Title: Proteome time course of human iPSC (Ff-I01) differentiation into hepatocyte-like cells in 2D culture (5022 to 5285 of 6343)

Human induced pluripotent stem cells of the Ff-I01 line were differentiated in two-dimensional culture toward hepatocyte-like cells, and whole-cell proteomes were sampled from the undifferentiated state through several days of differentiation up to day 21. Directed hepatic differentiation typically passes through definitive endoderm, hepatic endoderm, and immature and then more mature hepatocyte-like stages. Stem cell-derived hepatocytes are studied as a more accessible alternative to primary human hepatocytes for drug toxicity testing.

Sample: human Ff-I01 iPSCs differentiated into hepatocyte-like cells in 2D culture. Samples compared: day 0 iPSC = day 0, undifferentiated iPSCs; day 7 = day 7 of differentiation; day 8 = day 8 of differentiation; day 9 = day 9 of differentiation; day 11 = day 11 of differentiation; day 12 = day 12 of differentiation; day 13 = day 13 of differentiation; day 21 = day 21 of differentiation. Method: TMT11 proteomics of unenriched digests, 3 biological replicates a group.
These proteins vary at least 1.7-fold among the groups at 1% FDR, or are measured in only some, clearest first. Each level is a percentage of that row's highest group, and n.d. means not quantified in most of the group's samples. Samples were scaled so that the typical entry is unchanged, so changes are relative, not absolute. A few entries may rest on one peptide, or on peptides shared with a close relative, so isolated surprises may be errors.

gene	name	day 0 iPSC	day 7	day 8	day 9	day 11	day 12	day 13	day 21
NDUFB1	NADH dehydrogenase [ubiquinone] 1 beta subcomplex subunit 1	39	55	61	48	55	65	75	100
TAF12	Transcription initiation factor TFIID subunit 12	65	100	89	84	74	67	65	38
INPP5A	Type I inositol 1,4,5-trisphosphate 5-phosphatase	42	53	52	51	52	75	100	74
HMG20B	SWI/SNF-related matrix-associated actin-dependent regulator of chromatin subfamily E member 1-related	78	100	83	71	57	40	38	67
MPV17	Protein Mpv17	28	30	34	40	34	49	68	100
SEMA4B	Semaphorin-4B	44	31	29	29	43	71	100	28
CAPN7	Calpain-7	82	41	42	57	61	76	85	100
METTL18	Histidine protein methyltransferase 1 homolog	100	49	48	36	40	40	39	43
PLEKHA1	Pleckstrin homology domain-containing family A member 1	60	49	56	53	44	46	49	100
ATG101	Autophagy-related protein 101	100	72	64	61	52	50	51	57
TAZ	Tafazzin	41	36	45	42	47	62	67	100
FAM210A	Protein FAM210A	49	45	52	45	57	60	68	100
PPA2	Inorganic pyrophosphatase 2, mitochondrial	61	49	59	58	78	83	97	100
EIF4E	Eukaryotic translation initiation factor 4E	100	52	48	49	55	50	52	56
DRG2	Developmentally-regulated GTP-binding protein 2	100	50	53	54	44	54	38	37
TOR2A	Torsin-2A	44	73	71	70	56	54	54	100
CCDC174	Coiled-coil domain-containing protein 174	41	100	72	66	61	56	52	81
TOMM70	Mitochondrial import receptor subunit TOM70	44	71	75	63	77	97	99	100
CASKIN2	Caskin-2	42	100	82	84	72	60	71	77
MRPS18C	Small ribosomal subunit protein bS18m	45	62	66	58	75	78	88	100
ACBD5	Acyl-CoA-binding domain-containing protein 5	44	66	61	39	54	68	69	100
SNRPC	U1 small nuclear ribonucleoprotein C	88	100	93	100	82	79	78	48
RRP8	Ribosomal RNA-processing protein 8	47	68	66	50	51	60	71	100
COPS7B	COP9 signalosome complex subunit 7b	100	58	51	66	66	58	49	36
ATP5J2-PTCD1	Pentatricopeptide repeat-containing protein 1, mitochondrial	43	67	77	61	78	93	100	95
ATAD2	ATPase family AAA domain-containing protein 2	87	91	100	79	48	49	43	66
RBM3	RNA-binding protein 3	39	57	45	53	58	73	100	63
LCLAT1	Lysocardiolipin acyltransferase 1	40	96	100	77	66	79	61	65
EEPD1	Endonuclease/exonuclease/phosphatase family domain-containing protein 1	42	70	59	45	50	71	90	100
PRKD1	Serine/threonine-protein kinase	79	53	76	100	64	47	46	38
PNMA8A	Paraneoplastic antigen-like protein 8A	100	88	93	72	72	64	72	33
H7C417	CRAL-TRIO domain-containing protein	40	70	67	55	55	55	57	100
RPP38	Ribonuclease P protein subunit p38	84	93	100	97	84	74	62	47
LAMTOR5	Ragulator complex protein LAMTOR5	43	78	80	71	76	81	100	87
NDUFB9	NADH dehydrogenase [ubiquinone] 1 beta subcomplex subunit 9	44	49	52	43	56	65	76	100
ZNF444	Zinc finger protein 444	50	100	81	77	71	59	53	54
N4BP2	NEDD4-binding protein 2	94	55	57	60	86	99	100	87
PGM2L1	Glucose 1,6-bisphosphate synthase	100	31	31	44	50	59	46	37
TBC1D17	TBC1 domain family member 17	100	43	49	52	59	60	60	85
ZNF462	Zinc finger protein 462	100	67	63	67	73	58	57	48
AGO1	Protein argonaute-1	100	55	61	65	69	73	61	49
FBXL18	F-box/LRR-repeat protein 18	100	71	75	73	59	51	40	48
ALS2	Alsin	58	47	58	55	50	52	59	100
P3H4	Endoplasmic reticulum protein SC65	62	59	52	52	84	92	100	71
FTSJ1	tRNA (cytidine(32)/guanosine(34)-2'-O)-methyltransferase	100	58	58	50	42	49	40	47
ADGRL2	Latrophilin-2	56	51	44	47	63	73	100	28
MAP7D1	MAP7 domain-containing protein 1	45	79	100	82	91	85	83	60
PFN1	Profilin-1	100	46	35	41	33	35	39	51
GGA2	ADP-ribosylation factor-binding protein GGA2	100	47	56	63	64	80	95	57
GTF2B	Transcription initiation factor IIB	96	96	100	82	73	54	52	54
ZNF609	Zinc finger protein 609	91	100	79	82	88	65	57	48
ZNF460	Zinc finger protein 460	63	92	87	94	100	85	58	51
PYCR3	Pyrroline-5-carboxylate reductase 3	100	49	54	51	45	46	46	54
IGF2BP3	Insulin-like growth factor 2 mRNA-binding protein 3	100	53	60	62	59	54	52	73
ARMCX4	Armadillo repeat-containing X-linked protein 4	100	99	79	72	69	54	55	35
CEP85	Centrosomal protein of 85 kDa	54	41	45	44	38	36	39	100
SFT2D3	Vesicle transport protein SFT2C	54	49	53	46	67	77	91	100
NUBPL	Iron-sulfur cluster transfer protein NUBPL	50	52	61	58	78	90	100	88
MED17	Mediator of RNA polymerase II transcription subunit 17	64	96	98	100	80	70	71	47
DDX39A	ATP-dependent RNA helicase DDX39A	76	100	79	78	63	52	52	45
FSTL1	Follistatin-related protein 1	100	96	77	68	45	51	71	38
CIZ1	Cip1-interacting zinc finger protein	100	79	66	67	63	43	51	58
RPS15	40S ribosomal protein S15	100	43	49	61	65	60	55	93
SCFD1	Sec1 family domain-containing protein 1	48	64	62	54	63	76	91	100
AHCTF1	Protein ELYS	45	100	96	78	82	88	73	48
ZMAT5	Zinc finger matrin-type protein 5	53	100	95	86	72	61	63	48
SMARCA2	SWI/SNF-related matrix-associated actin-dependent regulator of chromatin subfamily A member 2	33	30	41	35	46	58	60	100
EIF4A3	Eukaryotic initiation factor 4A-III	100	98	83	82	70	63	67	53
TERF2	Telomeric repeat-binding factor 2	75	96	100	90	76	72	59	50
N4BP1	NEDD4-binding protein 1	100	41	45	46	43	49	44	45
ZNF316	Zinc finger protein 316	33	58	89	84	100	84	59	42
HSBP1	Heat shock factor-binding protein 1	100	46	46	50	51	64	68	66
SCRN2	Secernin-2	100	30	40	46	54	54	47	51
PCGF3	Polycomb group RING finger protein 3	60	100	91	89	85	70	67	44
CAPZA2	F-actin-capping protein subunit alpha-2	78	51	54	56	64	70	80	100
DDX41	Probable ATP-dependent RNA helicase DDX41	76	100	98	91	73	80	79	51
IFT122	Intraflagellar transport protein 122 homolog	100	59	65	75	80	76	65	48
SMAD3	Mothers against decapentaplegic homolog 3	44	67	40	43	100	91	73	70
SLC27A1	Long-chain fatty acid transport protein 1	40	85	100	79	72	79	62	50
MAP4K3	Mitogen-activated protein kinase kinase kinase kinase 3	100	47	55	63	75	76	82	58
VPS8	Vacuolar protein sorting-associated protein 8 homolog	100	45	60	59	56	52	55	60
CD2BP2	CD2 antigen cytoplasmic tail-binding protein 2	100	78	80	78	70	54	53	55
ZMIZ1	Zinc finger MIZ domain-containing protein 1	98	81	84	100	78	60	59	38
IGSF8	Immunoglobulin superfamily member 8	41	71	71	51	51	73	80	100
YWHAE	14-3-3 protein epsilon	100	41	35	50	47	42	37	33
TIMM29	Mitochondrial import inner membrane translocase subunit Tim29	41	54	57	46	49	58	72	100
METTL21A	Protein N-lysine methyltransferase METTL21A	100	60	60	47	44	49	39	58
SNAP29	Synaptosomal-associated protein 29	72	55	53	51	46	57	61	100
GPATCH1	G patch domain-containing protein 1	71	100	75	79	64	54	61	46
PDSS1	All trans-polyprenyl-diphosphate synthase PDSS1	64	49	46	43	50	41	55	100
NFRKB	Nuclear factor related to kappa-B-binding protein	87	100	78	79	77	62	62	49
SCO1	Protein SCO1 homolog, mitochondrial	35	63	61	44	59	74	100	90
TPM1	Tropomyosin alpha-1 chain	42	62	65	64	75	70	100	85
TPR	Nucleoprotein TPR	79	100	93	82	73	56	63	48
BABAM1	BRISC and BRCA1-A complex member 1	100	60	60	60	52	50	48	50
SMO	Protein smoothened	30	55	64	72	57	68	100	94
ARK2N	Protein ARK2N	100	54	48	31	39	35	26	39
MOCS1	Molybdenum cofactor biosynthesis protein 1	36	30	30	37	26	38	67	100
COA4	Cytochrome c oxidase assembly factor 4 homolog, mitochondrial	79	44	48	56	64	75	100	81
PHACTR4	Phosphatase and actin regulator 4	83	45	51	64	80	74	100	64
MAP3K11	Mitogen-activated protein kinase kinase kinase 11	49	45	54	70	76	90	100	75
TNRC6B	Trinucleotide repeat-containing gene 6B protein	100	64	61	56	52	55	48	45
BNIP1	Vesicle transport protein SEC20	37	100	90	68	71	83	79	99
YLPM1	YLP motif-containing protein 1	87	100	87	87	84	68	71	50
COX5B	Cytochrome c oxidase subunit 5B, mitochondrial	45	57	55	47	57	65	74	100
ATP5PF	ATP synthase peripheral stalk subunit F6, mitochondrial	54	60	49	45	66	69	78	100
PRDX2	Peroxiredoxin-2	96	39	43	55	64	54	56	100
EEF1D	Elongation factor 1-delta	83	52	53	51	50	44	53	100
METAP2	Methionine aminopeptidase 2	100	40	48	63	66	53	54	54
MT-ATP6	ATP synthase F(0) complex subunit a	49	52	56	46	63	73	77	100
APH1A	Gamma-secretase subunit APH-1A	48	75	64	71	80	100	99	35
ROCK2	Rho-associated protein kinase 2	99	56	58	62	67	75	70	100
DSN1	Kinetochore-associated protein DSN1 homolog	73	96	100	97	80	59	64	44
GDF3	Growth/differentiation factor 3	29	84	100	97	88	69	54	32
LRIG2	Leucine-rich repeats and immunoglobulin-like domains protein 2	54	72	58	70	100	94	86	30
BAZ2B	Bromodomain adjacent to zinc finger domain protein 2B	65	100	97	83	59	58	51	43
ITGA6	Integrin alpha-6	86	52	69	84	78	99	100	41
INTS13	Integrator complex subunit 13	79	100	94	89	75	61	64	55
MCRIP2	MAPK regulated corepressor interacting protein 2	57	40	45	43	50	51	73	100
BLOC1S6	Biogenesis of lysosome-related organelles complex 1 subunit 6	53	45	44	49	48	54	58	100
PTGR3	Prostaglandin reductase 3	44	51	68	80	100	89	86	41
CHD2	Chromodomain-helicase-DNA-binding protein 2	45	80	77	90	86	100	70	51
PHKB	Phosphorylase b kinase regulatory subunit beta	82	46	56	68	88	89	73	100
EIF3F	Eukaryotic translation initiation factor 3 subunit F	100	66	65	65	60	53	53	67
AP5B1	AP-5 complex subunit beta-1	66	45	58	70	69	69	77	100
MT-ATP8	ATP synthase F(0) complex subunit 8	56	51	54	51	66	75	83	100
NFS1	Cysteine desulfurase	47	48	62	57	68	93	100	99
HVCN1	Voltage-gated hydrogen channel 1	46	43	48	40	41	64	100	55
TOMM6	Mitochondrial import receptor subunit TOM6 homolog	50	100	78	85	79	89	85	48
PARK7	Parkinson disease protein 7	100	41	39	44	40	42	44	60
SMPD2	Sphingomyelin phosphodiesterase 2	32	77	90	67	74	100	94	71
PRKAR1B	cAMP-dependent protein kinase type I-beta regulatory subunit	100	42	46	70	60	65	70	61
ZNF770	Zinc finger protein 770	62	98	100	83	86	84	61	37
PRKCI	Protein kinase C iota type	100	84	80	66	71	70	75	49
RPS3A	Small ribosomal subunit protein eS1	100	42	60	72	69	77	57	95
MAP3K4	Mitogen-activated protein kinase kinase kinase 4	100	39	46	45	49	51	45	49
SBF2	Myotubularin-related protein 13	100	40	44	40	58	66	69	53
RIOK1	Serine/threonine-protein kinase RIO1	100	70	65	61	52	44	43	52
ATP11C	Phospholipid-transporting ATPase IG	44	46	38	49	78	83	100	44
PPP2R1B	Serine/threonine-protein phosphatase 2A 65 kDa regulatory subunit A beta isoform	87	88	88	100	65	59	50	46
CLTCL1	Clathrin heavy chain 2	100	39	40	38	55	61	66	81
TRAPPC12	Trafficking protein particle complex subunit 12	100	53	54	53	51	54	56	55
CAST	Calpastatin	100	37	49	66	57	58	45	91
CNDP2	Cytosolic non-specific dipeptidase	100	57	48	55	45	37	36	39
DPY19L3	Protein C-mannosyl-transferase DPY19L3	48	68	62	64	82	89	97	100
HEPH	Hephaestin	59	45	62	69	88	88	100	64
XPO6	Exportin-6	100	41	45	45	48	48	39	50
XRCC6	X-ray repair cross-complementing protein 6	100	80	79	71	78	70	52	51
TASOR2	Protein TASOR 2	73	85	94	72	100	85	82	43
RPS16	Small ribosomal subunit protein uS9	100	43	49	45	41	42	30	43
PEX5	Peroxisomal targeting signal 1 receptor	100	55	50	56	55	55	53	55
RPL10A	Large ribosomal subunit protein uL1	67	45	50	60	63	74	58	100
MYO5A	Unconventional myosin-Va	100	36	55	72	65	67	53	97
ARL14EP	ARL14 effector protein	100	98	84	80	73	54	51	37
CZIB	CXXC motif containing zinc binding protein	100	36	34	42	41	37	43	36
RABEP1	Rab GTPase-binding effector protein 1	100	56	54	58	68	73	76	82
CCDC51	Mitochondrial potassium channel	44	92	81	53	47	52	55	100
SERBP1	SERPINE1 mRNA-binding protein 1	100	42	48	61	67	53	45	45
LRRFIP1	Leucine-rich repeat flightless-interacting protein 1	41	49	63	69	66	68	63	100
WDR83	WD repeat domain-containing protein 83	78	100	84	89	72	62	64	54
VWA9	von Willebrand factor A domain-containing protein 9	100	99	96	99	85	73	71	56
PDXK	Pyridoxal kinase	80	42	41	47	49	53	56	100
ITM2C	Integral membrane protein 2C	88	84	72	90	65	73	100	41
MRPS12	Small ribosomal subunit protein uS12m	35	54	57	66	67	90	84	100
PPP1R10	Serine/threonine-protein phosphatase 1 regulatory subunit 10	52	100	94	88	76	70	78	68
NAXE	NAD(P)H-hydrate epimerase	81	43	45	54	54	50	59	100
PPOX	Protoporphyrinogen oxidase	53	61	60	51	57	68	85	100
RANBP2	E3 SUMO-protein ligase RanBP2	94	100	87	74	72	65	67	49
STK11IP	Serine/threonine-protein kinase 11-interacting protein	43	60	52	56	65	68	77	100
SLC25A12	Electrogenic aspartate/glutamate antiporter SLC25A12, mitochondrial	100	48	44	42	39	33	32	64
PSMA4	Proteasome subunit alpha type-4	100	86	70	79	64	55	51	43
SNRPD3	Small nuclear ribonucleoprotein Sm D3	67	98	96	100	73	70	60	42
GLE1	mRNA export factor GLE1	79	100	96	69	65	67	63	44
MAPK3	Mitogen-activated protein kinase 3	47	39	42	40	37	45	46	100
PES1	Pescadillo homolog	73	98	100	82	63	66	55	41
STARD3	StAR-related lipid transfer protein 3	42	64	71	65	61	76	85	100
USP40	Ubiquitin carboxyl-terminal hydrolase 40	53	37	44	58	61	77	65	100
CTBP1	C-terminal-binding protein 1	82	98	93	100	96	75	71	49
NDUFA4	Cytochrome c oxidase subunit NDUFA4	54	47	39	41	46	54	69	100
GSTP1	Glutathione S-transferase P	72	35	38	47	48	52	56	100
MEX3D	RNA-binding protein MEX3D	100	80	78	93	90	76	63	44
RAD23B	UV excision repair protein RAD23 homolog B	90	38	33	53	69	58	62	100
TJAP1	Tight junction-associated protein 1	53	90	92	82	81	76	100	56
SEPHS2	Selenide, water dikinase 2	42	74	77	85	60	47	50	100
UBE2K	Ubiquitin-conjugating enzyme E2 K	100	48	40	44	42	39	40	52
DCP1B	mRNA-decapping enzyme 1B	100	49	47	50	46	42	44	43
CNOT1	CCR4-NOT transcription complex subunit 1	100	59	59	70	69	64	66	54
ELP1	Elongator complex protein 1	100	50	57	60	54	51	40	63
TFIP11	Tuftelin-interacting protein 11	83	100	92	99	81	75	66	53
AVPR1A	Vasopressin V1a receptor	35	28	32	33	79	95	100	33
EMC6	ER membrane protein complex subunit 6	39	85	90	70	64	69	64	100
NRBP1	Nuclear receptor-binding protein	100	53	46	66	72	73	67	40
RHEB	GTP-binding protein Rheb	100	64	54	55	52	57	59	86
NUP35	Nucleoporin NUP35	80	100	83	70	59	55	51	42
NAP1L4	Nucleosome assembly protein 1-like 4	100	50	56	55	47	52	43	44
KANSL3	KAT8 regulatory NSL complex subunit 3	83	99	100	88	61	59	56	44
WAC	WW domain-containing adapter protein with coiled-coil	100	78	83	83	64	54	48	44
NCOR2	Nuclear receptor corepressor 2	100	70	65	59	75	73	78	51
LIPT2	Octanoyl-[acyl-carrier-protein]:protein N-octanoyltransferase LIPT2, mitochondrial	41	52	51	56	57	62	83	100
DOCK1	Dedicator of cytokinesis protein 1	100	49	51	63	85	84	84	56
PTPMT1	Phosphatidylglycerophosphatase and protein-tyrosine phosphatase 1	45	54	59	60	61	63	68	100
ZFR	Zinc finger RNA-binding protein	56	100	97	85	79	90	81	52
PTGR1	Prostaglandin reductase 1	32	51	63	63	62	66	63	100
SP3	Transcription factor Sp3	53	68	75	68	86	100	63	41
NDUFAF5	NADH dehydrogenase [ubiquinone] 1 alpha subcomplex assembly factor 5	43	55	53	64	58	69	87	100
UBXN1	UBX domain-containing protein 1	100	65	63	63	57	43	46	45
NDUFB5	NADH dehydrogenase [ubiquinone] 1 beta subcomplex subunit 5, mitochondrial	41	54	61	48	63	71	79	100
SON	Protein SON	69	100	77	76	74	71	75	49
FAM32A	Protein FAM32A	73	100	73	72	81	63	52	44
ALKBH5	RNA demethylase ALKBH5	62	100	96	95	90	81	73	46
ZNHIT2	Zinc finger HIT domain-containing protein 2	100	68	58	62	54	46	43	54
ARHGAP1	Rho GTPase-activating protein 1	100	52	49	54	48	47	50	55
C14orf2	6.8 kDa mitochondrial proteolipid	46	50	51	54	68	79	93	100
C6orf203	Uncharacterized protein C6orf203	43	100	98	80	81	85	91	89
CPSF7	Cleavage and polyadenylation specificity factor subunit 7	80	98	89	100	79	72	69	52
TRNAU1AP	tRNA selenocysteine 1-associated protein 1	100	55	53	65	61	45	42	36
MVB12B	Multivesicular body subunit 12B	38	68	73	86	75	55	72	100
AGPAT4	1-acyl-sn-glycerol-3-phosphate acyltransferase delta	45	99	92	84	92	100	95	59
SUN1	SUN domain-containing protein 1	40	77	96	86	91	100	75	50
LAMTOR1	Ragulator complex protein LAMTOR1	41	96	94	81	83	93	92	100
FOXRED2	FAD-dependent oxidoreductase domain-containing protein 2	57	83	100	88	100	91	98	40
FOXK2	Forkhead box protein K2	100	82	78	76	78	68	70	47
FIGNL2	Fidgetin-like protein 2	42	33	47	54	94	100	86	47
MRPS21	Small ribosomal subunit protein bS21m	39	72	71	68	72	91	95	100
C7orf50	Cholesin	63	100	91	84	76	75	59	44
KDF1	Keratinocyte differentiation factor 1	27	44	50	49	51	63	78	100
DCP2	m7GpppN-mRNA hydrolase	100	70	64	65	62	52	48	69
CENPV	Centromere protein V	45	69	61	77	99	94	100	47
HGH1	Protein HGH1 homolog	100	53	52	55	51	50	42	51
NCOA6	Nuclear receptor coactivator 6	43	69	80	74	88	83	100	71
FLVCR1	Choline/ethanolamine transporter FLVCR1	100	79	52	48	49	71	99	99
PCBD2	Pterin-4-alpha-carbinolamine dehydratase 2	44	52	54	51	64	68	86	100
PRPF38B	Pre-mRNA-splicing factor 38B	98	99	83	100	80	72	65	42
FKBP8	Peptidyl-prolyl cis-trans isomerase FKBP8	60	100	88	75	68	65	70	41
RBBP6	E3 ubiquitin-protein ligase RBBP6	51	100	89	82	68	70	69	51
NDC1	Nucleoporin NDC1	52	99	100	81	74	76	46	38
RCN2	Reticulocalbin-2	47	74	85	73	85	82	100	47
PANK2	Pantothenate kinase 2, mitochondrial	100	47	44	49	52	60	56	56
NDUFB8	NADH dehydrogenase [ubiquinone] 1 beta subcomplex subunit 8, mitochondrial	42	62	65	48	61	72	74	100
TMEM209	Transmembrane protein 209	36	93	100	84	75	78	50	51
TUBA1C	Tubulin alpha-1C chain	100	61	59	67	59	53	42	38
KCTD2	BTB/POZ domain-containing protein KCTD2	100	58	53	50	53	51	54	43
ISOC2	Isochorismatase domain-containing protein 2, mitochondrial	56	56	55	48	69	67	79	100
RCL1	RNA 3'-terminal phosphate cyclase-like protein	73	97	100	76	78	74	69	44
ARV1	Protein ARV1	34	82	78	71	81	73	70	100
MYCBP	c-Myc-binding protein	100	77	72	63	60	58	67	49
CLTC	Clathrin heavy chain 1	62	52	57	60	66	71	79	100
TPRKB	EKC/KEOPS complex subunit TPRKB	81	100	88	92	63	55	46	44
UQCC2	Ubiquinol-cytochrome c reductase complex assembly factor 2	43	54	59	54	66	62	82	100
ARPC2	Actin-related protein 2/3 complex subunit 2	53	56	50	53	54	58	69	100
HEMK1	MTRF1L release factor glutamine methyltransferase	26	73	100	65	84	74	100	86
XPC	DNA repair protein complementing XP-C cells	32	77	70	100	100	93	62	34
NUDT6	Nucleoside diphosphate-linked moiety X motif 6	47	65	68	55	65	86	100	93
C1orf50	Uncharacterized protein C1orf50	51	42	48	58	71	72	78	100
SRSF8	Serine/arginine-rich splicing factor 8	42	100	93	90	60	41	45	47
AGTRAP	Type-1 angiotensin II receptor-associated protein	45	71	78	71	90	89	100	72
EP400	E1A-binding protein p400	66	100	99	88	79	73	56	45
XRCC1	DNA repair protein XRCC1	85	95	90	100	94	79	87	51
C16orf91	Protein CCSMST1	46	48	44	45	50	51	61	100
PRKAB1	5'-AMP-activated protein kinase subunit beta-1	100	52	58	59	52	53	39	69
ZNF174	Zinc finger protein 174	36	94	100	84	92	80	76	36
NARS		100	59	66	53	50	46	46	67
YWHAG	14-3-3 protein gamma	100	47	42	57	50	44	39	51
INO80E	INO80 complex subunit E	99	100	67	54	66	56	58	43